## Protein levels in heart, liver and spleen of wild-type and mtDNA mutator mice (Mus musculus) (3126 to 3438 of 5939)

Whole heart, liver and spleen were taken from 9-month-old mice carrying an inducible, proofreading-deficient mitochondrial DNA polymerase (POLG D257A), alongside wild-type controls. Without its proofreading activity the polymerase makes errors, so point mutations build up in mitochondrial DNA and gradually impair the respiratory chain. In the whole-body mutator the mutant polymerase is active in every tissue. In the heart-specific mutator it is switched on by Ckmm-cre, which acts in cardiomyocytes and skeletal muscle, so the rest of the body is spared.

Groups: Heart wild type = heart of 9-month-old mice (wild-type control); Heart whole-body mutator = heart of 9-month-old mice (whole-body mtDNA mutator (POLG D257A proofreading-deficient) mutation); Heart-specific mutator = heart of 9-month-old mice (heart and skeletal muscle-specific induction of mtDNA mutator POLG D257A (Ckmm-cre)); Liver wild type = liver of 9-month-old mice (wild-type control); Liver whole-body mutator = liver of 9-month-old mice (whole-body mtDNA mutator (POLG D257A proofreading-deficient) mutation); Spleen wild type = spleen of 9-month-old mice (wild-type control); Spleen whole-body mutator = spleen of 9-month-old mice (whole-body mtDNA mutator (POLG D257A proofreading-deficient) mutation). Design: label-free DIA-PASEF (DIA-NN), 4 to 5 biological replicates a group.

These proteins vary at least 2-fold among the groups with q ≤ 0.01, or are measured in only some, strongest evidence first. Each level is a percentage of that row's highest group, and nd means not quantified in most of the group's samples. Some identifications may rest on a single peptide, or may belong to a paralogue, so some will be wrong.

gene,protein,Heart wild type,Heart whole-body mutator,Heart-specific mutator,Liver wild type,Liver whole-body mutator,Spleen wild type,Spleen whole-body mutator
Col6a2,Collagen alpha-2(VI) chain,71,88,100,15,6,19,12
Mlkl,Mixed lineage kinase domain-like protein,30,37,28,63,76,67,100
Mrm3,"rRNA methyltransferase 3, mitochondrial",89,100,83,45,54,32,57
Odf2l,Outer dense fiber of sperm tails 2-like,nd,nd,21,42,41,100,nd
Rpl32,Large ribosomal subunit protein eL32,41,39,40,97,100,65,89
Pcdh1,Protocadherin 1,68,79,57,97,100,31,22
Mtpn,Myotrophin,32,31,28,55,57,100,64
Zfyve1,Zinc finger FYVE domain-containing protein 1,45,30,32,100,85,49,41
Serpind1,Heparin cofactor 2,96,89,100,69,64,46,32
Phf20l1,PHD finger protein 20-like protein 1,82,100,84,54,62,20,19
Svil,Supervillin,100,96,99,43,39,53,55
Mertk,Tyrosine-protein kinase Mer,33,33,31,43,58,94,100
Exd2,Exonuclease 3'-5' domain-containing protein 2,nd,100,nd,29,nd,19,19
Card9,Caspase recruitment domain-containing protein 9,nd,34,nd,nd,19,62,100
Syncrip,Heterogeneous nuclear ribonucleoprotein Q,41,48,43,59,57,81,100
Col19a1,Collagen alpha-1(XIX) chain,40,46,42,100,87,83,90
Ppip5k1,Inositol hexakisphosphate and diphosphoinositol-pentakisphosphate kinase 1,100,98,88,nd,nd,24,28
Cpne3,Copine-3,42,51,39,97,100,53,56
Cdc37l1,Hsp90 co-chaperone Cdc37-like 1,94,91,100,45,38,37,38
Rbm4b,RNA-binding protein 4B,35,31,34,93,93,100,91
Triap1,TP53-regulated inhibitor of apoptosis 1,95,99,100,26,39,32,54
Kdsr,3-ketodihydrosphingosine reductase,35,39,42,100,99,53,57
Ero1a,ERO1-like protein alpha,42,51,40,77,85,68,100
Gvin-ps5,Interferon-induced very large GTPase 1,24,nd,31,27,46,100,74
Rcl1,RNA 3'-terminal phosphate cyclase-like protein,nd,nd,22,50,70,75,100
Col6a1,Collagen alpha-1(VI) chain,74,92,100,13,6,18,14
Dpm1,Dolichol-phosphate mannosyltransferase subunit 1,42,46,41,100,96,78,67
Stoml2,"Stomatin-like protein 2, mitochondrial",57,80,63,82,100,35,67
Stk38l,Serine/threonine-protein kinase 38-like,100,93,92,71,69,43,32
Stard7,"StAR-related lipid transfer protein 7, mitochondrial",100,99,92,50,52,32,38
Ap5s1,"Adaptor-related protein 5 complex, sigma 1 subunit",48,44,44,100,95,31,43
Dpy19l1,Protein C-mannosyl-transferase DPY19L1,nd,25,nd,100,82,41,38
Papola,Poly(A) polymerase alpha,38,37,37,46,43,100,88
Emc4,ER membrane protein complex subunit 4,77,53,64,100,99,31,33
Uap1,UDP-N-acetylhexosamine pyrophosphorylase,46,44,47,100,77,41,40
Edc3,Enhancer of mRNA-decapping protein 3,35,36,37,51,51,94,100
C1rl,Complement C1r subcomponent-like protein,nd,38,nd,100,87,29,17
Znf622,Cytoplasmic 60S subunit biogenesis factor ZNF622,38,37,35,69,65,83,100
Bpgm,Bisphosphoglycerate mutase,45,25,56,35,18,100,48
Ubash3b,Ubiquitin-associated and SH3 domain-containing protein B,19,25,nd,17,22,77,100
Gatad2b,Transcriptional repressor p66-beta,40,41,51,35,40,100,91
Enpp3,Ectonucleotide pyrophosphatase/phosphodiesterase family member 3,51,59,65,100,74,20,50
Fam185a,Protein FAM185A,100,77,92,33,33,nd,33
Ube2o,(E3-independent) E2 ubiquitin-conjugating enzyme UBE2O,54,57,53,32,37,71,100
Rbpms,RNA-binding protein with multiple splicing,86,100,84,61,55,43,36
Pglyrp2,N-acetylmuramoyl-L-alanine amidase,75,100,62,52,66,30,32
Ppef2,Serine/threonine-protein phosphatase with EF-hands 2,39,29,34,64,54,41,100
Cdk9,Cyclin-dependent kinase 9,52,43,39,77,83,100,90
Mtif3,"Translation initiation factor IF-3, mitochondrial",100,69,87,68,76,33,29
F12,Coagulation factor XII,100,100,93,64,69,38,33
Ppil2,RING-type E3 ubiquitin-protein ligase PPIL2,37,32,36,73,70,99,100
Igkv3-5,Immunoglobulin kappa chain variable 3-5,34,28,97,22,11,100,11
Prps2,Ribose-phosphate pyrophosphokinase 2,36,34,39,74,64,100,93
Snrk,SNF-related serine/threonine-protein kinase,97,100,66,48,43,32,23
Col6a6,Collagen alpha-6(VI) chain,70,78,100,15,20,16,17
Thop1,Thimet oligopeptidase,65,73,64,46,43,99,100
Rpl12,Large ribosomal subunit protein uL11,45,40,41,100,93,66,97
Rab3il1,Guanine nucleotide exchange factor for Rab-3A,nd,40,87,20,24,80,100
Tbc1d13,TBC1 domain family member 13,41,45,37,46,48,88,100
Mtfmt,"Methionyl-tRNA formyltransferase, mitochondrial",96,80,100,68,74,17,58
Golm1,Golgi membrane protein 1,40,42,41,30,21,67,100
Sart1,U4/U6.U5 tri-snRNP-associated protein 1,27,27,28,39,38,100,78
Hbb-bh0,Hemoglobin subunit beta-H0,43,25,44,32,15,100,67
Anapc13,Anaphase-promoting complex subunit 13,79,72,89,36,26,100,96
Selenof,Selenoprotein F,40,43,42,100,88,83,70
Stim1,Stromal interaction molecule 1,40,36,35,89,80,98,100
Adh4,All-trans-retinol dehydrogenase [NAD(+)] ADH4,nd,nd,nd,100,93,16,21
Elp2,Elongator complex protein 2,50,43,37,82,78,78,100
Epm2aip1,EPM2A-interacting protein 1,100,83,85,74,76,38,38
Atxn2,Ataxin-2,92,88,93,100,98,38,50
Cfhr4,EG214403 protein,71,65,70,100,94,44,33
Tab3,TGF-beta-activated kinase 1 and MAP3K7-binding protein 3,nd,100,nd,nd,nd,20,29
Ppwd1,Peptidylprolyl isomerase domain and WD repeat-containing protein 1,28,29,39,62,58,100,89
Tnik,Traf2 and NCK-interacting protein kinase,60,56,51,17,nd,83,100
Snca,Alpha-synuclein,70,52,49,25,21,100,93
Ensa,Alpha-endosulfine,77,75,66,29,26,100,75
Vamp5,Vesicle-associated membrane protein 5,79,65,64,30,29,70,100
Heatr1,HEAT repeat-containing protein 1,26,24,26,42,44,64,100
Aak1,AP2-associated protein kinase 1,94,87,100,47,44,89,78
Strn3,Striatin-3,95,98,100,45,48,60,61
Cct6a,T-complex protein 1 subunit zeta,44,45,46,85,74,71,100
Nme6,Nucleoside diphosphate kinase 6,nd,71,79,69,100,24,43
Ptpn18,Tyrosine-protein phosphatase non-receptor type 18,nd,nd,nd,nd,13,100,62
Ptdss1,Phosphatidylserine synthase 1,86,68,100,77,68,33,31
Tapbpl,Tapasin-related protein,37,31,nd,92,100,88,62
C9,Complement component C9,100,63,90,74,47,42,28
Mapkapk2,MAP kinase-activated protein kinase 2,100,96,100,41,45,77,70
2700097O09Rik,RIKEN cDNA 2700097O09 gene,100,92,92,46,45,31,40
Prpf6,Pre-mRNA-processing factor 6,38,41,36,56,61,100,95
Ccnk,Cyclin-K,nd,33,32,63,61,100,95
Pgghg,Protein-glucosylgalactosylhydroxylysine glucosidase,48,36,24,100,98,54,44
Mthfd2l,"Bifunctional methylenetetrahydrofolate dehydrogenase/cyclohydrolase 2, mitochondrial",84,100,89,nd,25,40,37
Dars1,"Aspartate--tRNA ligase, cytoplasmic",55,42,51,100,83,58,77
Sf3a3,Splicing factor 3A subunit 3,39,40,38,58,59,97,100
Timm8a1,Mitochondrial import inner membrane translocase subunit Tim8 A,73,100,77,61,66,21,33
Ltv1,Protein LTV1 homolog,26,nd,28,40,48,68,100
Svip,Small VCP/p97-interacting protein,100,95,97,34,35,39,53
Actg2,"Actin, gamma-enteric smooth muscle",58,57,48,16,11,100,46
Chrac1,Chromatin accessibility complex protein 1,nd,nd,nd,27,29,77,100
B4gat1,"Beta-1,4-glucuronyltransferase 1",100,86,100,87,72,38,33
Rex1bd,Required for excision 1-B domain-containing protein,26,nd,32,100,85,30,33
Sf3b4,Splicing factor 3B subunit 4,39,36,31,70,77,100,97
Mia3,Transport and Golgi organization protein 1 homolog,31,27,36,100,97,29,28
Fis1,Mitochondrial fission 1 protein,100,85,96,48,46,46,46
Khdrbs1,"KH domain-containing, RNA-binding, signal transduction-associated protein 1",42,39,36,52,54,100,100
Preb,Guanine nucleotide-exchange factor SEC12,45,46,45,100,93,44,41
Lum,Lumican,88,100,88,29,29,79,40
Gabpa,GA-binding protein alpha chain,43,40,42,43,32,100,80
Gtpbp10,GTP-binding protein 10,92,98,87,61,100,30,59
Nfkb2,Nuclear factor NF-kappa-B p100 subunit,43,46,45,36,31,100,65
Efemp1,EGF-containing fibulin-like extracellular matrix protein 1,98,100,68,36,33,68,73
Rbm10,RNA-binding protein 10,37,38,39,60,57,100,92
Hnrnpl,Heterogeneous nuclear ribonucleoprotein L,34,38,38,50,51,100,90
Cdk5rap3,CDK5 regulatory subunit-associated protein 3,38,37,36,100,80,47,43
Clta,Clathrin light chain A,22,29,23,44,55,100,92
H2az1/H2az2,Histone H2A.Z,34,36,33,67,65,100,72
Anxa4,Annexin A4,39,52,44,100,94,52,36
Tcf12,Transcription factor 12,34,25,45,nd,nd,73,100
Col4a1,Collagen alpha-1(IV) chain,89,100,99,24,27,12,15
Myg1,MYG1 exonuclease,43,52,50,94,100,89,88
Hspa14,Heat shock 70 kDa protein 14,35,41,42,64,60,76,100
Nol11,Nucleolar protein 11,30,24,19,38,36,58,100
Snw1,SNW domain-containing protein 1,35,29,32,46,45,100,84
Tmem40,Transmembrane protein 40,nd,31,nd,nd,13,40,100
Ncaph2,Condensin-2 complex subunit H2,nd,nd,100,nd,nd,12,17
Ptk7,Inactive tyrosine-protein kinase 7,32,26,28,nd,12,100,88
Vps4b,Vacuolar protein sorting-associated protein 4B,48,51,52,82,82,100,97
Serpina6,Corticosteroid-binding globulin,86,93,100,42,40,39,23
Foxo3,Forkhead box protein O3,66,64,72,37,27,86,100
Slc27a4,Long-chain fatty acid transport protein 4,66,61,63,100,93,45,42
Mri1,Methylthioribose-1-phosphate isomerase,47,51,47,100,98,78,75
Dnajc30,"DnaJ homolog subfamily C member 30, mitochondrial",100,84,84,34,nd,nd,nd
Eif5b,Eukaryotic translation initiation factor 5B,48,46,52,85,73,72,100
Trmt10c,tRNA methyltransferase 10 homolog C,75,100,83,57,80,33,54
Pcbp1,Poly(rC)-binding protein 1,49,55,49,98,94,93,100
Nckap1l,Nck-associated protein 1-like,100,57,50,17,17,81,54
Nono,Non-POU domain-containing octamer-binding protein,39,37,36,64,58,97,100
Cyth1,Cytohesin-1,100,98,93,37,37,76,59
Dnpep,Aspartyl aminopeptidase,77,82,81,100,89,44,42
Igkv6-15,Immunoglobulin kappa variable 6-15,41,46,100,32,25,73,29
Mmgt1,ER membrane protein complex subunit 5,74,47,59,82,100,30,26
Abcc4,ATP-binding cassette sub-family C member 4,98,89,100,27,24,46,61
Tle3,Transducin-like enhancer protein 3,33,25,nd,44,36,100,65
Sars2,"Serine--tRNA ligase, mitochondrial",89,96,100,51,73,38,58
Polr2a,DNA-directed RNA polymerase II subunit RPB1,45,42,38,64,66,100,82
Abhd15,Protein ABHD15,nd,nd,nd,100,100,nd,19
Pcbp2,Poly(rC)-binding protein 2,40,43,41,76,71,100,86
Mfap4,Microfibril-associated glycoprotein 4,66,67,71,26,12,100,35
Bmp10,Bone morphogenetic protein 10,100,nd,75,26,31,nd,nd
Abcd2,ATP-binding cassette sub-family D member 2,nd,nd,nd,46,100,14,13
Sp2,Transcription factor Sp2,nd,nd,21,nd,36,100,57
Rbpms2,RNA-binding protein with multiple splicing 2,35,40,33,100,91,36,55
Gsk3a,Glycogen synthase kinase-3 alpha,100,99,100,47,42,61,63
Itih4,"Inter alpha-trypsin inhibitor, heavy chain 4",59,100,78,55,76,30,40
Pdk3,"[Pyruvate dehydrogenase (acetyl-transferring)] kinase isozyme 3, mitochondrial",nd,41,nd,nd,21,58,100
Frrs1,Ferric-chelate reductase 1,nd,22,nd,71,57,72,100
Lgals1,Galectin-1,100,80,95,31,27,50,38
Dync1li1,Cytoplasmic dynein 1 light intermediate chain 1,97,94,100,50,48,65,67
Rps28,Small ribosomal subunit protein eS28,32,37,36,80,70,74,100
Ddx28,Probable ATP-dependent RNA helicase DDX28,81,100,84,53,83,30,60
Pcyox1l,Prenylcysteine oxidase 1-like,34,29,30,nd,24,66,100
Cript,Cysteine-rich PDZ-binding protein,100,98,82,51,53,36,22
Ranbp10,Ran-binding protein 10,37,41,35,78,79,61,100
Taf15,TATA-binding protein-associated factor 2N,29,32,34,73,75,100,72
Snrpg,Small nuclear ribonucleoprotein G,34,37,31,69,83,78,100
Pebp1,Phosphatidylethanolamine-binding protein 1,93,100,89,53,53,34,30
Gmppa,Mannose-1-phosphate guanylyltransferase regulatory subunit alpha,45,42,45,100,95,75,61
Cyp2s1,Cytochrome P450 2S1,nd,15,nd,16,nd,100,77
Plcl2,Inactive phospholipase C-like protein 2,36,22,32,34,37,72,100
Tmsb4x,Thymosin beta-4,nd,72,54,19,18,100,60
Inafm2,InaF motif containing 2,nd,35,33,20,23,81,100
Ist1,IST1 homolog,44,41,43,83,78,100,72
Btbd9,BTB/POZ domain-containing protein 9,nd,nd,nd,100,84,31,23
Slc41a3,Solute carrier family 41 member 3,94,100,nd,nd,26,21,21
Unc119b,Protein unc-119 homolog B,33,47,42,51,63,100,56
Mpp7,MAGUK p55 subfamily member 7,100,93,97,40,55,35,58
Cyp2b9,Cytochrome P450 2B9,5,7,9,15,100,13,9
Ampd2,AMP deaminase 2,55,25,nd,82,67,76,100
Irag1,"Inositol 1,4,5-triphosphate receptor associated 1",55,55,36,23,26,67,100
Wrnip1,ATPase WRNIP1,36,52,39,92,100,66,60
Zc3h11a,Zinc finger CCCH domain-containing protein 11A,34,37,29,56,55,100,92
Gsr,"Glutathione reductase, mitochondrial",45,41,48,83,100,75,87
Sytl4,Synaptotagmin-like protein 4,43,52,100,23,25,48,72
Flot1,Flotillin-1,98,97,100,51,66,32,43
Fmnl3,Formin-like protein 3,99,100,99,40,40,49,40
Igfbp7,Insulin-like growth factor-binding protein 7,54,65,62,37,40,100,82
Lzic,Protein LZIC,100,90,93,32,27,76,53
1810009A15Rik,Uncharacterized protein,nd,29,nd,31,26,100,69
COA4,"Cytochrome c oxidase assembly factor 4 homolog, mitochondrial",91,100,71,25,31,38,52
Nrap,Nebulin-related-anchoring protein,97,85,100,88,72,23,9
Abcc3,ATP-binding cassette sub-family C member 3,38,nd,nd,97,100,41,36
Inpp5e,Phosphatidylinositol polyphosphate 5-phosphatase type IV,64,nd,100,nd,nd,nd,17
Ptgr1,Prostaglandin reductase 1,35,34,26,45,50,78,100
Rbm8a,RNA-binding protein 8A,32,32,31,42,40,100,81
Srp19,Signal recognition particle 19 kDa protein,38,34,38,100,85,35,49
Fxr1,RNA-binding protein FXR1,100,91,97,50,52,45,62
Msr1,Macrophage scavenger receptor types I and II,nd,37,33,57,100,19,58
Casp8,Caspase-8,33,34,36,82,81,100,83
Pcif1,mRNA (2'-O-methyladenosine-N(6)-)-methyltransferase,37,38,40,37,37,100,62
Tbc1d15,TBC1 domain family member 15,46,49,50,74,89,88,100
Eif3b,Eukaryotic translation initiation factor 3 subunit B,45,45,48,85,77,66,100
Pnn,Pinin,34,33,35,47,50,100,93
Adsl,Adenylosuccinate lyase,100,91,98,41,41,58,64
Tm9sf3,Transmembrane 9 superfamily member 3,49,35,43,100,83,60,62
Tlcd1,TLC domain-containing protein 1,nd,nd,nd,82,100,nd,19
Fam177a1,Protein FAM177A1,74,81,67,28,26,100,85
Fut8,"Alpha-(1,6)-fucosyltransferase",61,61,47,29,26,92,100
Ctsl,Procathepsin L,36,48,52,82,100,60,42
Xrcc6,X-ray repair cross-complementing protein 6,37,41,44,71,74,93,100
Mcm6,DNA replication licensing factor MCM6,36,nd,8,9,7,45,100
Plcb4,"1-phosphatidylinositol 4,5-bisphosphate phosphodiesterase",100,96,90,32,32,36,36
Tmem123,Porimin,26,31,24,nd,nd,100,38
Prune1,Exopolyphosphatase PRUNE1,96,100,92,51,54,42,52
Itsn2,Intersectin-2,41,42,40,50,55,100,87
Uso1,General vesicular transport factor p115,48,50,51,100,82,59,60
Igkv10-96,Igk protein,75,53,100,73,32,78,24
Cand1,Cullin-associated NEDD8-dissociated protein 1,44,42,45,100,83,63,59
Mcm4,DNA replication licensing factor MCM4,9,27,14,9,9,49,100
Fam120c,Constitutive coactivator of PPAR-gamma-like protein 2,100,86,96,57,50,36,48
Nap1l1,Nucleosome assembly protein 1-like 1,29,35,29,33,29,75,100
Atic,Bifunctional purine biosynthesis protein ATIC,44,41,43,55,52,88,100
Surf2,Surfeit locus protein 2,nd,nd,49,27,35,78,100
Tspan33,Tetraspanin-33,nd,nd,nd,37,22,61,100
Atf7ip,Activating transcription factor 7-interacting protein 1,17,18,29,32,36,86,100
Unc13d,Protein unc-13 homolog D,nd,45,nd,20,25,83,100
Zbtb7a,Zinc finger and BTB domain-containing protein 7A,27,30,30,56,55,100,100
Gcn1,Stalled ribosome sensor GCN1,49,41,46,100,71,60,81
Sdad1,Protein SDA1 homolog,nd,nd,nd,22,31,68,100
Plaur,Urokinase plasminogen activator surface receptor,nd,nd,nd,nd,21,91,100
Tgtp2/Tgtp1,T-cell-specific guanine nucleotide triphosphate-binding protein 2,21,34,25,28,34,100,60
Atp6v1g1,V-type proton ATPase subunit G 1,28,32,27,38,53,91,100
Niban2,Protein Niban 2,73,100,79,39,47,81,90
Prph,Peripherin,62,100,70,nd,41,19,20
Ppp2r5b,Serine/threonine-protein phosphatase 2A 56 kDa regulatory subunit beta isoform,100,81,79,40,37,35,35
Pum2,Pumilio homolog 2,38,46,42,46,47,91,100
Chtf8,Chromosome transmission fidelity protein 8 homolog,nd,nd,nd,23,nd,53,100
Eif3f,Eukaryotic translation initiation factor 3 subunit F,44,44,45,74,62,67,100
Sod3,Extracellular superoxide dismutase [Cu-Zn],61,79,67,57,100,29,39
Ebag9,Receptor-binding cancer antigen expressed on SiSo cells,nd,nd,nd,88,100,32,25
Ly75,Lymphocyte antigen 75,nd,15,17,27,31,100,62
Snx1,Sorting nexin-1,38,44,35,45,47,98,100
Fermt2,Fermitin family homolog 2,92,100,94,61,73,55,40
Ceacam1,Cell adhesion molecule CEACAM1,20,33,21,100,65,18,20
Cnpy2,Protein canopy homolog 2,23,26,28,100,98,50,61
Exosc5,Exosome complex component RRP46,38,40,37,55,60,100,89
Mier3,Mesoderm induction early response protein 3,nd,nd,nd,19,nd,44,100
H2-T24,"Histocompatibility 2, T region locus 24",nd,nd,nd,24,20,88,100
Rps25,Small ribosomal subunit protein eS25,25,31,29,99,89,76,100
Shank3,SH3 and multiple ankyrin repeat domains protein 3,92,100,82,42,47,65,75
Stat6,Signal transducer and transcription activator 6,41,45,41,51,53,100,82
Ap1m1,AP-1 complex subunit mu-1,46,51,45,100,99,80,82
Cfb,Complement factor B,91,99,100,66,72,38,34
Eif3l,Eukaryotic translation initiation factor 3 subunit L,46,47,48,89,79,68,100
Abcb6,ATP-binding cassette sub-family B member 6,73,79,78,94,100,33,56
Nvl,Nuclear valosin-containing protein-like,37,31,35,45,38,78,100
Slc12a4,Solute carrier family 12 member 4,100,90,95,44,48,50,43
Prpf38b,Pre-mRNA-splicing factor 38B,35,36,35,59,53,100,71
Col4a3,Collagen alpha-3(IV) chain,100,72,75,35,18,20,nd
Tfb2m,"Dimethyladenosine transferase 2, mitochondrial",94,96,100,57,54,27,32
Art4,Ecto-ADP-ribosyltransferase 4,80,100,99,64,50,31,26
Gpd1l,Glycerol-3-phosphate dehydrogenase 1-like protein,79,100,91,58,60,63,35
Acsl3,Fatty acid CoA ligase Acsl3,32,43,27,96,100,38,34
Capn1,Calpain-1 catalytic subunit,53,46,53,50,47,100,85
Bcas2,Pre-mRNA-splicing factor SPF27,35,38,45,51,52,99,100
Top2b,DNA topoisomerase 2-beta,38,40,37,49,48,100,85
Stxbp1,Syntaxin-binding protein 1,84,100,96,43,48,76,78
Sec24c,"SEC24 homolog C, COPII coat complex component",48,50,47,100,92,65,64
Gnai2,Guanine nucleotide-binding protein G(i) subunit alpha-2,79,82,74,38,42,100,80
Ppp2r3d,Serine/threonine-protein phosphatase 2A regulatory subunit B'' subunit delta,100,84,72,nd,nd,nd,24
Sec61a2,Protein transport protein Sec61 subunit alpha isoform 2,100,71,99,nd,nd,nd,24
Plec,Plectin,75,58,100,36,35,17,18
Ttr,Transthyretin,81,75,100,58,38,48,24
Mterf4,"Transcription termination factor 4, mitochondrial",88,100,91,61,89,31,43
Agtr1a,Type-1 angiotensin II receptor A,46,35,52,48,100,31,25
Rbbp5,Retinoblastoma-binding protein 5,42,42,38,59,61,100,95
Pde5a,"cGMP-specific 3',5'-cyclic phosphodiesterase",26,36,31,21,14,79,100
Pde4d,"3',5'-cyclic-AMP phosphodiesterase 4D",70,59,74,21,38,37,100
Gbp3,Guanylate-binding protein 3,31,35,33,35,39,100,69
Trp53i11,Tumor protein p53-inducible protein 11,46,41,42,29,34,100,36
Pcnp,PEST proteolytic signal-containing nuclear protein,35,30,40,40,35,100,81
Fryl,FRY like transcription coactivator,48,51,45,44,39,90,100
C2cd2l,Phospholipid transfer protein C2CD2L,42,37,53,100,100,30,30
Nup62,Nuclear pore glycoprotein p62,31,34,35,35,30,88,100
Pus7,Pseudouridylate synthase 7 homolog,21,21,20,29,32,50,100
Iglv2,LOC207685 protein,56,45,89,35,26,100,43
Plscr3,Phospholipid scramblase 3,82,100,81,41,41,43,48
Gpc4,Glypican-4,81,89,86,80,100,44,37
Pex14,Peroxisomal membrane protein PEX14,29,34,37,100,99,22,24
Dr1,Protein Dr1,35,31,39,32,37,100,80
Fli1,Friend leukemia integration 1 transcription factor,37,35,30,16,14,100,62
Sort1,Sortilin,42,37,40,34,27,67,100
Apcs,Serum amyloid P-component,52,100,58,52,91,16,45
Ccpg1,Cell cycle progression protein 1,100,66,93,45,46,36,40
Ebna1bp2,Probable rRNA-processing protein EBP2,32,27,27,49,46,91,100
Ero1b,ERO1-like protein beta,nd,nd,22,100,96,60,30
Pawr,PRKC apoptosis WT1 regulator protein,23,28,22,36,50,100,68
Msrb1,Methionine-R-sulfoxide reductase B1,33,31,29,100,90,27,38
Sdsl,Serine dehydratase-like,67,68,72,98,100,35,80
Uba7,Ubiquitin-like modifier-activating enzyme 7,39,51,41,35,47,90,100
Igkv5-43,Immunoglobulin kappa chain variable 5-43,98,100,95,45,35,82,30
Hpf1,Histone PARylation factor 1,nd,nd,20,26,18,74,100
Pym1,Partner of Y14 and mago,26,25,33,82,74,100,93
Ece1,Endothelin-converting enzyme 1,40,46,39,100,79,27,33
Fchsd2,F-BAR and double SH3 domains protein 2,16,40,62,73,68,100,62
Ehd1,EH domain-containing protein 1,94,100,89,41,43,56,57
Psma3,Proteasome subunit alpha type-3,45,45,47,100,95,68,75
Crtc2,CREB-regulated transcription coactivator 2,nd,25,nd,39,31,100,74
Abcf1,ATP-binding cassette sub-family F member 1,53,49,47,99,78,76,100
Eps15,Epidermal growth factor receptor substrate 15,38,44,39,60,63,85,100
Kcnj5,G protein-activated inward rectifier potassium channel 4,100,68,88,nd,nd,28,32
Slc25a33,Solute carrier family 25 member 33,100,74,82,nd,30,26,49
Eif3i,Eukaryotic translation initiation factor 3 subunit I,43,47,43,79,72,68,100
Txnrd1,"Thioredoxin reductase 1, cytoplasmic",43,48,47,100,91,53,57